Mouse hippocampus proteome across age in wild-type and 5xFAD transgenic mice

Hippocampus was taken from wild-type and 5xFAD mice at 2, 5 and 8 months of age and analysed by label-free proteomics. 5xFAD mice express human APP and presenilin 1 with five familial Alzheimer's disease mutations in neurons. In the hippocampus, amyloid-β42 aggregates accumulate faster than in the cortex, and plaques are accompanied by microglial and astrocytic activation.

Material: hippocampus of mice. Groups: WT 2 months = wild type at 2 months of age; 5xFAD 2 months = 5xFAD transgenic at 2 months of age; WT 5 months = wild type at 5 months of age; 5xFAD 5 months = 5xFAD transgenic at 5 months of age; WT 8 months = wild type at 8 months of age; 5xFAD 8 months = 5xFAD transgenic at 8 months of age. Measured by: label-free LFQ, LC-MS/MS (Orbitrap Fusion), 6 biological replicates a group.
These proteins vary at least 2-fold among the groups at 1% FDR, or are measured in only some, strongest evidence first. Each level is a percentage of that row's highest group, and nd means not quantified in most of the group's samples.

Apoe – Apolipoprotein E [P08226] [WT 2 months = 27, 5xFAD 2 months = 27, WT 5 months = 26, 5xFAD 5 months = 49, WT 8 months = 26, 5xFAD 8 months = 100]
App – Amyloid-beta precursor protein [P12023] [WT 2 months = 36, 5xFAD 2 months = 65, WT 5 months = 33, 5xFAD 5 months = 83, WT 8 months = 30, 5xFAD 8 months = 100]
APP695mut [WT 2 months = nd, 5xFAD 2 months = 28, WT 5 months = nd, 5xFAD 5 months = 74, WT 8 months = nd, 5xFAD 8 months = 100]
Dpysl3 – Dihydropyrimidinase-related protein 3 [Q62188] [WT 2 months = 100, 5xFAD 2 months = 95, WT 5 months = 47, 5xFAD 5 months = 47, WT 8 months = 43, 5xFAD 8 months = 45]
Tnc – Tenascin [Q80YX1] [WT 2 months = 91, 5xFAD 2 months = 100, WT 5 months = 33, 5xFAD 5 months = 37, WT 8 months = 32, 5xFAD 8 months = 35]
Clu – Clusterin [Q06890] [WT 2 months = 51, 5xFAD 2 months = 51, WT 5 months = 46, 5xFAD 5 months = 70, WT 8 months = 46, 5xFAD 8 months = 100]
Dpysl5 – Dihydropyrimidinase-related protein 5 [Q9EQF6] [WT 2 months = 100, 5xFAD 2 months = 95, WT 5 months = 53, 5xFAD 5 months = 49, WT 8 months = 48, 5xFAD 8 months = 53]
Marcksl1 – MARCKS-related protein [P28667] [WT 2 months = 100, 5xFAD 2 months = 78, WT 5 months = 44, 5xFAD 5 months = 47, WT 8 months = 31, 5xFAD 8 months = 41]
Nup153 – Nuclear pore complex protein Nup153 [E9Q3G8] [WT 2 months = nd, 5xFAD 2 months = 83, WT 5 months = 31, 5xFAD 5 months = 24, WT 8 months = 96, 5xFAD 8 months = 100]
C1qb – Complement C1q subcomponent subunit B [P14106] [WT 2 months = 37, 5xFAD 2 months = 44, WT 5 months = 48, 5xFAD 5 months = 64, WT 8 months = 57, 5xFAD 8 months = 100]
Utrn – Utrophin [E9Q6R7] [WT 2 months = 42, 5xFAD 2 months = 77, WT 5 months = 14, 5xFAD 5 months = 17, WT 8 months = 100, 5xFAD 8 months = 62]
Snrpd1 – Small nuclear ribonucleoprotein Sm D1 [P62315] [WT 2 months = 100, 5xFAD 2 months = 97, WT 5 months = 84, 5xFAD 5 months = 39, WT 8 months = 81, 5xFAD 8 months = 56]
Nav2 – Neuron navigator 2 [V9GXT3] [WT 2 months = 35, 5xFAD 2 months = 52, WT 5 months = 15, 5xFAD 5 months = 18, WT 8 months = 100, 5xFAD 8 months = 77]
Pdlim5 – PDZ and LIM domain protein 5 [Q8CI51] [WT 2 months = 31, 5xFAD 2 months = 32, WT 5 months = 32, 5xFAD 5 months = 35, WT 8 months = 56, 5xFAD 8 months = 100]
Cryzl2 – Quinone oxidoreductase-like protein 2 [Q3UNZ8] [WT 2 months = 33, 5xFAD 2 months = 43, WT 5 months = 50, 5xFAD 5 months = 71, WT 8 months = 97, 5xFAD 8 months = 100]
Gfap – Glial fibrillary acidic protein [P03995] [WT 2 months = 37, 5xFAD 2 months = 38, WT 5 months = 36, 5xFAD 5 months = 61, WT 8 months = 48, 5xFAD 8 months = 100]
H1-5 – Histone H1.5 [P43276] [WT 2 months = 100, 5xFAD 2 months = 99, WT 5 months = 54, 5xFAD 5 months = 60, WT 8 months = 43, 5xFAD 8 months = 46]
Cd44 – CD44 antigen [P15379] [WT 2 months = 23, 5xFAD 2 months = 36, WT 5 months = 39, 5xFAD 5 months = 35, WT 8 months = 80, 5xFAD 8 months = 100]
Kidins220 – Kinase D-interacting substrate of 220 kDa [E9Q9B7] [WT 2 months = 85, 5xFAD 2 months = 57, WT 5 months = 100, 5xFAD 5 months = 79, WT 8 months = 24, 5xFAD 8 months = 51]
Atp5mc1/Atp5mc3/Atp5mc2 – ATP synthase F(0) complex subunit C1, mitochondrial [Q9CR84] [WT 2 months = 100, 5xFAD 2 months = 86, WT 5 months = 39, 5xFAD 5 months = 40, WT 8 months = 31, 5xFAD 8 months = 50]
S100a6 – Protein S100-A6 [P14069] [WT 2 months = 31, 5xFAD 2 months = 34, WT 5 months = 28, 5xFAD 5 months = 43, WT 8 months = 42, 5xFAD 8 months = 100]
Iqgap1 – Ras GTPase-activating-like protein IQGAP1 [Q9JKF1] [WT 2 months = 27, 5xFAD 2 months = 55, WT 5 months = 59, 5xFAD 5 months = 44, WT 8 months = 100, 5xFAD 8 months = 83]
C1qc – Complement C1q subcomponent subunit C [Q02105] [WT 2 months = 38, 5xFAD 2 months = 36, WT 5 months = 55, 5xFAD 5 months = 71, WT 8 months = 52, 5xFAD 8 months = 100]
Atp9a – Probable phospholipid-transporting ATPase IIA [O70228] [WT 2 months = 67, 5xFAD 2 months = 30, WT 5 months = 74, 5xFAD 5 months = 78, WT 8 months = 54, 5xFAD 8 months = 100]
Vps39 – Vam6/Vps39-like protein [Q8R5L3] [WT 2 months = 44, 5xFAD 2 months = 30, WT 5 months = 68, 5xFAD 5 months = 100, WT 8 months = 61, 5xFAD 8 months = 67]
S100a4 – Protein S100-A4 [P07091] [WT 2 months = 40, 5xFAD 2 months = 32, WT 5 months = 31, 5xFAD 5 months = 42, WT 8 months = 51, 5xFAD 8 months = 100]
Enpp6 – Glycerophosphocholine cholinephosphodiesterase ENPP6 [Q8BGN3] [WT 2 months = 100, 5xFAD 2 months = 66, WT 5 months = 62, 5xFAD 5 months = 76, WT 8 months = 83, 5xFAD 8 months = 21]
Suox – Sulfite oxidase, mitochondrial [Q8R086] [WT 2 months = 28, 5xFAD 2 months = 46, WT 5 months = 41, 5xFAD 5 months = 37, WT 8 months = 100, 5xFAD 8 months = 50]
Smpd1 – Sphingomyelin phosphodiesterase [Q04519] [WT 2 months = 46, 5xFAD 2 months = 68, WT 5 months = 85, 5xFAD 5 months = 88, WT 8 months = 82, 5xFAD 8 months = 100]
Ighg2c – Ig gamma-2A chain C region secreted form [P01864] [WT 2 months = 23, 5xFAD 2 months = 40, WT 5 months = 100, 5xFAD 5 months = 59, WT 8 months = 95, 5xFAD 8 months = 73]
Mrtfa – Myocardin-related transcription factor A [Q8K4J6] [WT 2 months = 30, 5xFAD 2 months = 39, WT 5 months = 39, 5xFAD 5 months = 41, WT 8 months = 100, 5xFAD 8 months = 71]
Clstn1 – Calsyntenin-1 [Q9EPL2] [WT 2 months = 67, 5xFAD 2 months = 79, WT 5 months = 39, 5xFAD 5 months = 38, WT 8 months = 38, 5xFAD 8 months = 100]
Slc38a3 – Sodium-coupled neutral amino acid transporter 3 [Q9DCP2] [WT 2 months = 59, 5xFAD 2 months = 29, WT 5 months = 100, 5xFAD 5 months = 70, WT 8 months = 43, 5xFAD 8 months = 50]
Ctss – Cathepsin S [O70370] [WT 2 months = 38, 5xFAD 2 months = 34, WT 5 months = 52, 5xFAD 5 months = 77, WT 8 months = 67, 5xFAD 8 months = 100]
Atp5mj – ATP synthase F(0) complex subunit j, mitochondrial [P56379] [WT 2 months = 89, 5xFAD 2 months = 100, WT 5 months = 47, 5xFAD 5 months = 49, WT 8 months = 88, 5xFAD 8 months = 78]
Katnb1 – Katanin p80 WD40 repeat-containing subunit B1 [Q8BG40] [WT 2 months = 60, 5xFAD 2 months = 60, WT 5 months = 43, 5xFAD 5 months = 38, WT 8 months = 73, 5xFAD 8 months = 100]
Arfgef3 – Brefeldin A-inhibited guanine nucleotide-exchange protein 3 [Q3UGY8] [WT 2 months = 60, 5xFAD 2 months = 47, WT 5 months = 60, 5xFAD 5 months = 76, WT 8 months = 52, 5xFAD 8 months = 100]
6820408C15Rik – RIKEN cDNA 6820408C15 gene [Q8BJX2] [WT 2 months = nd, 5xFAD 2 months = 100, WT 5 months = 37, 5xFAD 5 months = 28, WT 8 months = 80, 5xFAD 8 months = nd]
Lrp2 – Low-density lipoprotein receptor-related protein 2 [A2ARV4] [WT 2 months = nd, 5xFAD 2 months = 48, WT 5 months = 83, 5xFAD 5 months = 76, WT 8 months = 100, 5xFAD 8 months = 87]
Naprt – Nicotinate phosphoribosyltransferase [Q8CC86] [WT 2 months = 30, 5xFAD 2 months = 47, WT 5 months = 80, 5xFAD 5 months = 80, WT 8 months = 72, 5xFAD 8 months = 100]
Marcks – Myristoylated alanine-rich C-kinase substrate [P26645] [WT 2 months = 100, 5xFAD 2 months = 77, WT 5 months = 62, 5xFAD 5 months = 63, WT 8 months = 43, 5xFAD 8 months = 65]
Htra1 – Serine protease HTRA1 [Q9R118] [WT 2 months = 29, 5xFAD 2 months = nd, WT 5 months = 36, 5xFAD 5 months = 53, WT 8 months = 39, 5xFAD 8 months = 100]
Pdlim1 – PDZ and LIM domain protein 1 [O70400] [WT 2 months = 31, 5xFAD 2 months = 45, WT 5 months = 44, 5xFAD 5 months = 59, WT 8 months = 73, 5xFAD 8 months = 100]
H1-1 – Histone H1.1 [P43275] [WT 2 months = 77, 5xFAD 2 months = 100, WT 5 months = 61, 5xFAD 5 months = 73, WT 8 months = 38, 5xFAD 8 months = 61]
Tinagl1 – Tubulointerstitial nephritis antigen-like [Q99JR5] [WT 2 months = 31, 5xFAD 2 months = 45, WT 5 months = 82, 5xFAD 5 months = 79, WT 8 months = 100, 5xFAD 8 months = 89]
Mdk – Midkine [P12025] [WT 2 months = nd, 5xFAD 2 months = nd, WT 5 months = nd, 5xFAD 5 months = 39, WT 8 months = nd, 5xFAD 8 months = 100]
Anp32e – Acidic leucine-rich nuclear phosphoprotein 32 family member E [P97822] [WT 2 months = 70, 5xFAD 2 months = 31, WT 5 months = 100, 5xFAD 5 months = 68, WT 8 months = 44, 5xFAD 8 months = 37]
Ndufa4 – Cytochrome c oxidase subunit NDUFA4 [Q62425] [WT 2 months = 85, 5xFAD 2 months = 100, WT 5 months = 84, 5xFAD 5 months = 49, WT 8 months = 99, 5xFAD 8 months = 53]
Arhgap23 – Rho GTPase-activating protein 23 [Q69ZH9] [WT 2 months = 50, 5xFAD 2 months = 69, WT 5 months = 86, 5xFAD 5 months = 100, WT 8 months = 93, 5xFAD 8 months = 42]
Purg – Purine-rich element-binding protein gamma [Q8R4E6] [WT 2 months = 73, 5xFAD 2 months = 100, WT 5 months = 48, 5xFAD 5 months = 48, WT 8 months = 50, 5xFAD 8 months = 55]
Sf3b4 – Splicing factor 3B subunit 4 [Q8QZY9] [WT 2 months = 41, 5xFAD 2 months = 53, WT 5 months = 54, 5xFAD 5 months = 45, WT 8 months = 77, 5xFAD 8 months = 100]
Ndufa12 – NADH dehydrogenase [ubiquinone] 1 alpha subcomplex subunit 12 [Q7TMF3] [WT 2 months = 55, 5xFAD 2 months = 79, WT 5 months = 64, 5xFAD 5 months = 45, WT 8 months = 100, 5xFAD 8 months = 48]
Fah – Fumarylacetoacetase [P35505] [WT 2 months = 44, 5xFAD 2 months = 72, WT 5 months = 78, 5xFAD 5 months = 80, WT 8 months = 100, 5xFAD 8 months = 88]
Chm – Rab proteins geranylgeranyltransferase component A 1 [Q9QXG2] [WT 2 months = 91, 5xFAD 2 months = 100, WT 5 months = 80, 5xFAD 5 months = 74, WT 8 months = 65, 5xFAD 8 months = 44]
H2ac15 – Histone H2A type 1-K [Q8CGP7] [WT 2 months = 90, 5xFAD 2 months = 100, WT 5 months = 67, 5xFAD 5 months = 47, WT 8 months = 87, 5xFAD 8 months = 47]
Acan – Aggrecan core protein [Q61282] [WT 2 months = 37, 5xFAD 2 months = 43, WT 5 months = 60, 5xFAD 5 months = 80, WT 8 months = 100, 5xFAD 8 months = 62]
Yme1l1 – ATP-dependent zinc metalloprotease YME1L1 [O88967] [WT 2 months = nd, 5xFAD 2 months = 43, WT 5 months = 46, 5xFAD 5 months = nd, WT 8 months = 99, 5xFAD 8 months = 100]
Atxn2l – Ataxin-2-like protein [Q7TQH0] [WT 2 months = 49, 5xFAD 2 months = 84, WT 5 months = 81, 5xFAD 5 months = 100, WT 8 months = 72, 5xFAD 8 months = 89]
Pip4p1 – Type 1 phosphatidylinositol 4,5-bisphosphate 4-phosphatase [Q3TWL2] [WT 2 months = 54, 5xFAD 2 months = 49, WT 5 months = 57, 5xFAD 5 months = 77, WT 8 months = 57, 5xFAD 8 months = 100]
Ighg2b – Immunoglobulin heavy constant gamma 2B [P01867] [WT 2 months = 38, 5xFAD 2 months = 40, WT 5 months = 61, 5xFAD 5 months = 71, WT 8 months = 100, 5xFAD 8 months = 100]
Slc44a2 – Choline transporter-like protein 2 [Q8BY89] [WT 2 months = 58, 5xFAD 2 months = 49, WT 5 months = 100, 5xFAD 5 months = 88, WT 8 months = 98, 5xFAD 8 months = 86]
Gstm7 – Glutathione S-transferase Mu 7 [Q80W21] [WT 2 months = 63, 5xFAD 2 months = 66, WT 5 months = 78, 5xFAD 5 months = 78, WT 8 months = 100, 5xFAD 8 months = 39]
Gde1 – Glycerophosphodiester phosphodiesterase 1 [Q9JL56] [WT 2 months = 80, 5xFAD 2 months = 65, WT 5 months = 100, 5xFAD 5 months = 84, WT 8 months = 50, 5xFAD 8 months = 43]
Higd1a – HIG1 domain family member 1A, mitochondrial [Q9JLR9] [WT 2 months = 100, 5xFAD 2 months = 73, WT 5 months = 58, 5xFAD 5 months = 63, WT 8 months = 58, 5xFAD 8 months = 48]
Fcsk – L-fucose kinase [Q7TMC8] [WT 2 months = 41, 5xFAD 2 months = 65, WT 5 months = 78, 5xFAD 5 months = 75, WT 8 months = 100, 5xFAD 8 months = 71]
Ksr1 – Kinase suppressor of Ras 1 [Q61097] [WT 2 months = 45, 5xFAD 2 months = 55, WT 5 months = 76, 5xFAD 5 months = 58, WT 8 months = 100, 5xFAD 8 months = 60]
Enpp5 – Ectonucleotide pyrophosphatase/phosphodiesterase family member 5 [Q9EQG7] [WT 2 months = 54, 5xFAD 2 months = 54, WT 5 months = 45, 5xFAD 5 months = 64, WT 8 months = 59, 5xFAD 8 months = 100]
Cyp2d22 – Cytochrome P450 [Q9JKY7] [WT 2 months = 46, 5xFAD 2 months = 72, WT 5 months = 86, 5xFAD 5 months = 100, WT 8 months = 88, 5xFAD 8 months = 74]
Gspt2 – Eukaryotic peptide chain release factor GTP-binding subunit ERF3B [Q149F3] [WT 2 months = 83, 5xFAD 2 months = 100, WT 5 months = 88, 5xFAD 5 months = 66, WT 8 months = 43, 5xFAD 8 months = 65]
Dip2a – Disco-interacting protein 2 homolog A [Q8BWT5] [WT 2 months = 41, 5xFAD 2 months = 56, WT 5 months = 71, 5xFAD 5 months = 62, WT 8 months = 61, 5xFAD 8 months = 100]
H2az2/H2az1 – Histone H2A.V [Q3THW5] [WT 2 months = 84, 5xFAD 2 months = 100, WT 5 months = 67, 5xFAD 5 months = 53, WT 8 months = 87, 5xFAD 8 months = 47]
Sphkap – A-kinase anchor protein SPHKAP [Q6NSW3] [WT 2 months = 48, 5xFAD 2 months = 53, WT 5 months = 67, 5xFAD 5 months = 52, WT 8 months = 100, 5xFAD 8 months = 90]
Nop58 – Nucleolar protein 58 [Q6DFW4] [WT 2 months = 84, 5xFAD 2 months = 100, WT 5 months = 69, 5xFAD 5 months = 46, WT 8 months = 76, 5xFAD 8 months = 47]
Chl1 – Neural cell adhesion molecule L1-like protein [P70232] [WT 2 months = 100, 5xFAD 2 months = 93, WT 5 months = 84, 5xFAD 5 months = 72, WT 8 months = 48, 5xFAD 8 months = 73]
Ago2 – Protein argonaute-2 [Q8CJG0] [WT 2 months = 49, 5xFAD 2 months = 56, WT 5 months = 96, 5xFAD 5 months = 96, WT 8 months = 87, 5xFAD 8 months = 100]
Ttn – Titin [A2ASS6] [WT 2 months = 47, 5xFAD 2 months = 78, WT 5 months = 75, 5xFAD 5 months = 78, WT 8 months = 85, 5xFAD 8 months = 100]
Dazap1 – DAZ-associated protein 1 [Q9JII5] [WT 2 months = 46, 5xFAD 2 months = 100, WT 5 months = 88, 5xFAD 5 months = 81, WT 8 months = 74, 5xFAD 8 months = 80]
Sdhd – Succinate dehydrogenase [ubiquinone] cytochrome b small subunit, mitochondrial [Q9CXV1] [WT 2 months = 52, 5xFAD 2 months = 100, WT 5 months = 63, 5xFAD 5 months = 47, WT 8 months = 72, 5xFAD 8 months = 80]
Vcpip1 – Deubiquitinating protein VCPIP1 [Q8CDG3] [WT 2 months = 50, 5xFAD 2 months = 100, WT 5 months = 93, 5xFAD 5 months = 88, WT 8 months = 70, 5xFAD 8 months = 87]

Apolipoprotein E, clusterin, complement C1q subunits, GFAP, CD44 and S100A4/S100A6 peak in 8-month 5xFAD hippocampus, a pattern typical of plaque-associated glial activation. The mutant APP695 transgene is detected only in transgenic groups. Tenascin C, Dpysl3, Dpysl5 and Marcksl1 are highest at 2 months in both genotypes, reflecting age rather than genotype.